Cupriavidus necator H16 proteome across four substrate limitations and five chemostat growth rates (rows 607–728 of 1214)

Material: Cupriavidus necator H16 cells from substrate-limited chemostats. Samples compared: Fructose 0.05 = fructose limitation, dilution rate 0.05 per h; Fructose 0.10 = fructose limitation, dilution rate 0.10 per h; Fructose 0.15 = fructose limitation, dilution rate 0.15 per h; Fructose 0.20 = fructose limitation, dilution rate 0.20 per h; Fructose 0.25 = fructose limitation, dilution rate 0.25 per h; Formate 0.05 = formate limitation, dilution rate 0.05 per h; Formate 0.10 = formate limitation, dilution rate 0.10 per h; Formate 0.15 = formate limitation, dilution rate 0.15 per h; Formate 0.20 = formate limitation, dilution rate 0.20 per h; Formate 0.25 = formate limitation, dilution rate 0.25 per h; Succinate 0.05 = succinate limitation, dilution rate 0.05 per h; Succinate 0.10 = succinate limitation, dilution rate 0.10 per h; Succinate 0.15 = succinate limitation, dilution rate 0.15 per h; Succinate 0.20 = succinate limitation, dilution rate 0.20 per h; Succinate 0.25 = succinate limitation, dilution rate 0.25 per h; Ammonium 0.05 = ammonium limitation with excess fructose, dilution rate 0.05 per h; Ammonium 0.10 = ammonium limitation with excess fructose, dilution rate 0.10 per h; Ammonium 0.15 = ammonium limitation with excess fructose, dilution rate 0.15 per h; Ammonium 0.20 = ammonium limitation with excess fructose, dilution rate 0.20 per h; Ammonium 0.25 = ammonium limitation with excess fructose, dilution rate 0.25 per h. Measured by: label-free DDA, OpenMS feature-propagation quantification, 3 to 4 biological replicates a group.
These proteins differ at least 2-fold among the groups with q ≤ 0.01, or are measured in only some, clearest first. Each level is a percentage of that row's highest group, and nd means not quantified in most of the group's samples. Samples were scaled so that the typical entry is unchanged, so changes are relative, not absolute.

gene,protein_name,Fructose 0.05,Fructose 0.10,Fructose 0.15,Fructose 0.20,Fructose 0.25,Formate 0.05,Formate 0.10,Formate 0.15,Formate 0.20,Formate 0.25,Succinate 0.05,Succinate 0.10,Succinate 0.15,Succinate 0.20,Succinate 0.25,Ammonium 0.05,Ammonium 0.10,Ammonium 0.15,Ammonium 0.20,Ammonium 0.25
H16_B2100,Acyl-phosphate glycerol 3-phosphate acyltransferase,62,51,37,100,73,14,11,9,16,16,18,19,22,38,99,13,23,29,96,35
H16_A2240,Predicted esterase of the alpha/beta hydrolase fold,57,24,20,26,18,33,22,15,15,7,49,52,26,14,6,67,100,71,36,31
H16_B0192,DUF2134 domain-containing protein,16,15,21,12,26,80,66,100,40,79,60,58,88,70,58,20,25,46,12,27
H16_B2522,Fatty acid--CoA ligase,33,27,75,76,90,7,11,7,21,8,6,13,9,9,27,19,42,67,100,87
ycaC,Hydrolase,76,27,21,22,15,100,36,41,18,25,75,36,35,29,18,24,26,20,13,14
H16_B1549,Uncharacterized protein,100,13,14,14,23,35,17,15,12,11,63,17,8,7,8,27,17,10,13,7
dinJ,DNA-damage-inducible protein,100,53,54,55,50,8,9,13,12,13,18,20,20,20,13,49,11,32,47,35
H16_A1110,Probable extra-cytoplasmic solute receptor,46,23,18,20,28,38,33,19,15,20,33,25,23,21,12,48,100,62,37,35
H16_B1420,Hydroquinone meta cleavage dioxygenase,nd,nd,12,6,5,36,21,38,35,9,51,14,19,52,100,5,15,7,7,6
H16_A1654,Hypothetical membrane spanning protein,21,18,23,19,22,9,18,22,11,15,64,65,64,100,26,31,39,41,23,32
H16_A1650,RNA-binding protein,100,59,32,20,14,39,13,6,8,11,70,47,23,10,16,49,20,17,22,7
H16_A1920,Proline-rich protein,69,28,20,25,10,69,42,20,42,20,100,60,41,17,13,30,21,21,7,33
vacJ,"Surface lipoprotein, VacJ-like",41,55,38,32,29,57,60,25,24,31,100,67,55,56,18,4,9,12,11,14
H16_B2179,Tetratricopeptide repeat protein 38,41,100,36,19,14,68,76,50,15,24,86,55,41,23,10,14,23,21,12,13
H16_A0063,Aromatic ring-hydroxylating dioxygenase subunit alpha,19,19,20,31,31,22,27,53,28,24,19,19,26,26,20,59,100,57,61,53
H16_A1620,DnaJ-class molecular chaperone,20,23,47,70,56,6,14,11,7,12,17,39,18,24,67,100,66,19,16,22
H16_A2598,Cupin domain-containing protein,6,4,14,22,19,34,21,57,25,59,37,51,22,86,100,25,21,29,22,34
H16_B0313,Acetolactate synthase large subunit (TPP dependent),24,100,35,26,29,7,17,14,10,10,10,8,8,11,12,11,15,20,23,27
ureG,Urease accessory protein UreG,19,25,29,18,35,18,18,16,25,16,23,29,43,32,22,40,100,70,35,28
H16_A3486,FAD-binding oxidoreductase,33,43,40,27,55,58,43,76,66,100,59,79,63,97,49,23,30,23,13,26
maeB,Malic enzyme (NADP),26,29,51,55,59,48,46,62,55,54,30,35,41,56,100,38,40,45,43,50
pct,Acetate CoA-transferase YdiF,11,36,25,40,34,36,38,47,38,52,34,51,52,61,100,64,38,28,42,33
trkA1,NAD(P)/FAD-dependent oxidoreductase,64,78,85,36,26,74,35,18,22,7,100,54,30,26,6,7,6,17,23,29
H16_A1956,Carbon-nitrogen hydrolase,27,10,19,28,19,12,44,100,28,25,22,38,20,21,39,68,50,35,27,28
H16_A2085,"ABC-type transporter, duplicated ATPase domains:CUT2 family",10,24,26,47,29,18,26,34,26,26,21,29,36,54,100,13,21,12,8,19
gpsA,Glycerol-3-phosphate dehydrogenase [NAD(P)+],42,53,49,86,47,77,79,81,89,86,67,70,74,100,79,30,30,35,33,41
H16_B1944,Hydrolase,68,73,32,13,17,90,54,31,15,17,78,38,37,35,54,100,56,55,19,24
H16_B1438,6-Carboxyhexanoate-CoA ligase,21,66,33,30,33,25,22,18,19,18,26,16,21,24,26,40,35,45,100,56
H16_A1418,ABC transporter ATP-binding protein,50,30,37,69,100,8,11,10,18,8,14,23,20,21,28,16,16,21,39,23
H16_B0849,Acyl-CoA dehydrogenase,100,58,40,30,8,65,66,69,57,27,79,67,38,51,28,33,14,44,17,15
cysK4,Cysteine synthase,68,35,29,38,27,33,17,29,7,13,25,31,24,36,69,69,100,63,38,45
fbp1,"Fructose-1,6-bisphosphatase class 1 1",67,51,54,37,40,100,65,56,63,59,48,44,44,36,20,34,40,36,63,45
adhC,S-(hydroxymethyl)glutathione dehydrogenase,35,33,34,33,34,49,51,60,59,55,41,38,39,38,63,100,60,47,38,41
metB,O-succinylhomoserine sulfhydrylase,28,41,41,58,89,38,52,79,73,82,34,33,40,44,80,50,55,68,100,78
H16_B0776,Nitrate reductase,28,23,25,23,29,24,17,21,25,17,22,25,28,30,24,100,76,43,63,35
tyrS,Tyrosine--tRNA ligase,25,35,41,41,57,21,35,52,54,49,24,30,43,48,62,37,100,46,38,40
nudB,Dihydroneopterin triphosphate diphosphatase,16,18,14,24,35,46,62,92,96,100,29,36,34,47,38,16,34,57,15,26
H16_A1180,Circularly permuted type 2 ATP-grasp protein,54,27,36,34,45,36,28,29,35,28,32,36,28,28,29,100,84,74,65,51
H16_A2512,Uncharacterized protein,100,55,34,26,21,43,42,20,24,17,53,33,24,21,9,42,15,23,14,27
ppiA,Peptidyl-prolyl cis-trans isomerase,67,27,40,28,13,49,37,21,20,19,100,43,31,27,14,44,33,22,20,14
H16_B0455,ABC transporter substrate-binding protein,25,54,35,35,39,26,32,33,20,21,43,32,82,75,100,20,41,24,48,8
H16_A0036,Probable extra-cytoplasmic solute receptor,17,40,25,21,19,75,54,94,100,89,32,41,44,40,15,43,44,48,39,30
hypB,Hydrogenase maturation factor HypB,100,55,54,27,28,40,40,45,42,39,42,48,40,28,11,50,44,41,30,27
rpsL,Small ribosomal subunit protein uS12,18,24,67,82,100,10,12,19,23,14,13,16,16,32,60,11,14,34,32,30
H16_A1604,MoxR family ATPase,80,77,42,35,33,62,35,25,25,19,100,65,46,36,19,44,33,23,21,29
pepck,Phosphoenolpyruvate carboxykinase [GTP],40,35,45,42,65,52,47,62,100,93,26,30,37,30,51,28,28,38,45,41
opcL,Peptidoglycan-associated lipoprotein,31,79,19,19,24,28,23,22,26,14,22,25,19,8,17,100,44,75,39,27
H16_A2267,alanine transaminase,17,40,33,48,66,26,44,75,73,81,40,44,53,72,100,34,39,47,48,45
H16_A1104,Aspartate/tyrosine/aromatic aminotransferase,19,21,19,26,26,43,31,51,100,48,21,34,26,33,35,22,26,22,26,23
dxs,1-deoxy-D-xylulose-5-phosphate synthase,34,42,53,61,72,44,48,57,55,65,37,45,52,65,68,24,100,35,42,40
hypF1,Carbamoyltransferase HypF homolog,100,70,63,34,39,68,63,85,68,75,86,89,81,83,15,73,59,63,43,37
hypE,Carbamoyl dehydratase HypE,63,84,50,32,31,77,67,48,41,52,100,63,63,52,15,68,59,41,28,33
paaH1,3-Hydroxyacyl-CoA dehydrogenase,26,23,42,81,54,55,51,85,99,89,46,51,44,46,100,42,43,61,79,66
H16_A0360,Response regulator with putative antiterminator output,83,26,25,31,32,13,12,11,18,16,28,37,27,18,11,100,89,55,39,38
H16_B2470,Putative alcohol dehydrogenase class III,92,74,60,100,60,56,53,42,54,54,29,31,30,29,33,25,37,39,65,47
H16_A0533,"Universal stress protein, UspA family",68,52,50,86,52,34,29,26,65,47,32,33,32,36,100,42,34,24,9,23
H16_B0234,DUF4088 family protein,7,45,39,29,24,51,22,18,10,11,48,38,50,100,58,23,19,18,42,15
H16_B2427,Uncharacterized protein,100,73,62,45,51,67,24,24,21,19,56,39,28,18,52,24,55,56,66,30
H16_B1465,"Fusaric acid resistance efflux transporter,membrane fusion protein",7,5,7,5,9,14,21,27,35,100,26,18,24,28,51,12,22,22,20,17
H16_A3330,Alcohol dehydrogenase,100,54,53,42,35,81,62,51,44,40,64,49,47,41,27,53,55,39,55,40
H16_B2205,Cold shock-like protein CspA,13,22,20,24,46,36,30,45,49,64,25,26,28,29,100,11,15,20,45,32
bioA,Adenosylmethionine-8-amino-7-oxononanoate aminotransferase,18,38,45,59,80,22,29,53,54,50,25,27,37,68,100,15,25,27,51,33
H16_A0067,Hydantoin racemase,15,14,13,47,22,10,13,6,16,11,7,18,13,11,9,47,26,23,100,41
H16_B1942,Amidohydrolase,31,35,30,18,24,59,34,38,19,31,43,18,10,14,12,100,84,22,21,31
H16_B0592,Uncharacterized protein,100,84,64,42,32,63,61,37,41,40,67,59,54,42,27,67,83,100,43,48
cheY3,Response regulator,48,41,48,53,53,23,17,11,14,23,40,50,75,91,100,47,40,52,41,56
H16_A0619,Hydrolase,51,42,24,32,16,100,61,38,19,24,70,44,49,45,17,20,27,12,10,12
H16_B1106,Uncharacterized protein,90,39,34,39,27,100,54,44,47,46,78,78,52,36,29,17,30,28,32,26
metG,Methionine--tRNA ligase,30,33,34,65,100,32,35,38,41,39,20,30,27,31,60,41,38,41,54,42
H16_A1471,Glutathione import ATP-binding protein GsiA,72,28,52,41,35,18,15,8,10,13,16,8,26,10,7,59,19,16,100,72
H16_A0195,Putative GTPase (G3E family),39,40,37,32,44,31,100,56,60,58,56,78,81,79,71,35,35,40,49,24
H16_A3519,Universal stress protein,79,72,63,83,52,61,42,41,52,52,83,65,60,75,93,100,52,42,30,38
coxS2,(2Fe-2S)-binding protein,71,35,26,31,25,34,21,33,21,22,29,19,14,24,13,100,40,37,27,29
H16_A3364,Amidohydrolase,36,38,86,56,69,73,54,51,100,49,79,59,84,31,43,17,57,18,18,6
sodA,Superoxide dismutase,97,46,40,26,20,84,61,64,47,46,56,42,41,29,19,79,74,85,100,84
sun2,16S rRNA (Cytosine(967)-C(5))-methyltransferase RsmB,23,29,35,45,49,83,67,97,86,100,58,40,55,72,77,84,52,66,60,59
H16_A3624,General stress protein 17O,100,50,58,28,34,34,37,30,42,30,24,21,24,19,17,17,17,15,19,19
H16_B0299,Putative glucose/sorbosone dehydrogenase,100,50,29,18,21,43,25,14,16,11,54,34,47,36,21,54,27,20,7,29
abmE,"Putative translation initiation inhibitor, yjgH family",100,66,60,49,17,69,63,43,38,48,57,67,50,37,27,28,29,42,27,41
H16_A3166,Esterase,29,37,32,28,35,45,25,70,20,34,57,56,65,100,46,26,17,19,17,14
H16_A1149,TetR/AcrR family transcriptional regulator,43,54,57,69,73,62,82,91,71,78,91,78,85,100,55,21,36,41,53,66
PHG367,Uncharacterized protein,19,19,18,26,54,16,24,13,29,15,15,13,16,16,26,33,32,37,100,57
H16_A2377,NADPH:quinone oxidoreductase,100,70,54,37,31,61,62,55,54,49,70,65,58,44,18,59,52,44,32,34
cheW1,Chemotaxis protein CheW,31,61,66,46,58,40,24,32,11,27,65,47,78,100,86,17,21,35,24,32
ydiU,Protein nucleotidyltransferase YdiU,26,29,34,38,34,75,71,90,89,76,100,96,69,60,60,9,26,33,66,27
rpoB,DNA-directed RNA polymerase subunit beta,40,34,48,75,92,49,45,51,52,56,40,49,56,49,100,63,68,71,88,92
H16_A3191,Probable extra-cytoplasmic solute receptor,67,59,55,31,68,100,62,43,38,32,100,70,54,45,11,33,30,41,39,39
nagM1,Putative NagM-like protein,72,48,75,93,71,60,37,36,51,30,19,21,19,23,26,59,82,87,100,64
H16_A3389,Response regulator containing a LytTR DNA-binding domain,42,41,32,14,14,94,64,79,50,41,100,80,48,94,26,35,15,21,15,19
H16_B2034,Uncharacterized protein,83,90,73,37,37,53,55,33,30,16,88,63,51,73,11,63,60,38,100,52
H16_B2019,Uncharacterized protein,100,12,23,14,46,18,15,9,13,10,19,13,8,6,13,16,11,5,14,13
eno,Enolase,32,44,43,52,56,56,65,77,80,70,51,57,52,68,100,36,30,49,69,61
H16_A3311,"2-(1,2-epoxy-1,2-dihydrophenyl)acetyl-CoA isomerase",35,100,30,17,21,61,98,52,35,41,74,42,95,71,15,30,10,28,30,30
H16_A2982,GntR family transcriptional regulator,33,75,41,100,15,24,30,34,23,34,28,37,22,28,8,32,25,27,6,22
PHG289,SMC family ATPase,18,12,18,32,38,36,15,17,45,13,14,11,16,7,6,40,100,48,32,85
parA,ParA family protein,20,100,21,25,69,9,20,46,43,25,11,15,14,29,35,16,15,17,28,32
H16_B1460,MFS transporter,6,54,48,32,39,37,25,100,63,83,40,33,42,74,51,39,66,95,19,37
pcaH2,"Protocatechuate 3,4-dioxygenase beta subunit",99,59,64,11,41,55,68,36,29,27,69,52,44,26,22,100,41,61,66,42
ubiG,Ubiquinone biosynthesis O-methyltransferase,34,23,22,14,20,100,67,57,27,21,96,77,80,81,19,11,11,13,31,13
H16_A2613,Methyltransferase,40,47,69,60,83,29,56,88,92,100,35,31,54,56,99,44,61,66,69,79
gmd,"GDP-mannose 4,6-dehydratase",38,57,59,62,81,36,46,78,83,82,28,48,69,66,86,28,37,60,100,82
H16_A3145,"Conserved protein/domain typically associated with flavoprotein oxygenases, DIM6/NTAB family",64,100,92,82,89,38,43,39,17,17,48,82,50,42,37,81,77,58,38,44
H16_A1281,GYD domain-containing protein,26,15,17,7,17,33,11,38,6,17,41,21,10,18,8,20,50,34,100,42
xdhB1,"Xanthine dehydrogenase, subunit B",40,31,26,27,26,46,41,38,33,29,46,42,41,32,44,100,88,48,49,41
H16_A1691,Aldo/keto reductase,82,41,36,53,30,46,33,29,18,19,45,31,26,21,34,68,46,34,100,31
H16_A2480,MobA/MobL family protein,13,9,10,8,15,51,100,85,63,90,67,48,91,67,55,21,18,17,33,18
H16_A0564,Helix-turn-helix transcriptional regulator,87,100,87,85,63,83,84,38,41,40,69,61,43,26,34,75,95,76,71,53
H16_B1061,Nucleotidyltransferase/DNA polymerase involved in DNA repair,22,12,18,30,31,84,100,67,87,78,31,21,20,21,20,20,54,42,53,41
napA,Periplasmic nitrate reductase,100,14,20,11,21,16,9,43,14,40,27,10,8,11,7,14,18,36,15,12
H16_B1069,Uncharacterized protein,100,31,27,23,24,42,25,15,20,14,48,31,24,19,21,40,38,29,21,19
H16_A3352,LysR family transcriptional regulator,25,40,40,100,47,37,40,25,32,41,39,64,40,77,57,10,13,18,11,12
H16_B1828,ABC transporter substrate-binding protein,53,69,25,20,18,100,62,37,26,20,73,47,39,36,14,46,29,23,17,18
nfnB1,Putative NADH dehydrogenase/NAD(P)H nitroreductase H16_A1142,21,32,33,39,48,13,24,30,36,34,21,42,49,50,63,100,50,78,35,54
ppc,Phosphoenolpyruvate carboxylase,15,30,19,34,40,28,27,34,31,32,29,32,36,46,100,29,28,31,32,22
PHG126,"Probable ferrisiderophore receptor protein, TonB dependent",21,27,33,23,28,30,63,76,25,35,100,98,59,69,51,38,51,37,45,33
H16_A0290,ABC transporter ATP-binding protein,18,38,36,46,100,63,58,45,22,41,85,56,50,49,9,29,47,26,17,33
H16_A2213,Alpha/beta hydrolase,78,29,35,25,36,80,51,38,50,64,100,34,38,24,27,87,46,30,30,38
hemA,Glutamyl-tRNA reductase,7,8,12,12,19,44,28,48,40,100,17,14,30,36,49,26,12,21,15,31
H16_A1430,Membrane protein involved in colicin uptake,78,71,73,73,90,21,33,40,45,42,13,34,33,28,31,55,81,83,100,88
H16_B0343,Hydrolase,15,23,18,7,15,24,28,36,12,13,24,26,24,24,22,100,36,26,26,19
hisB,Imidazoleglycerol-phosphate dehydratase,25,16,17,33,21,39,35,30,28,24,38,52,40,29,44,68,100,50,43,32
bioB,Biotin synthase,20,32,46,42,100,19,30,38,40,46,18,30,42,52,78,19,26,27,65,44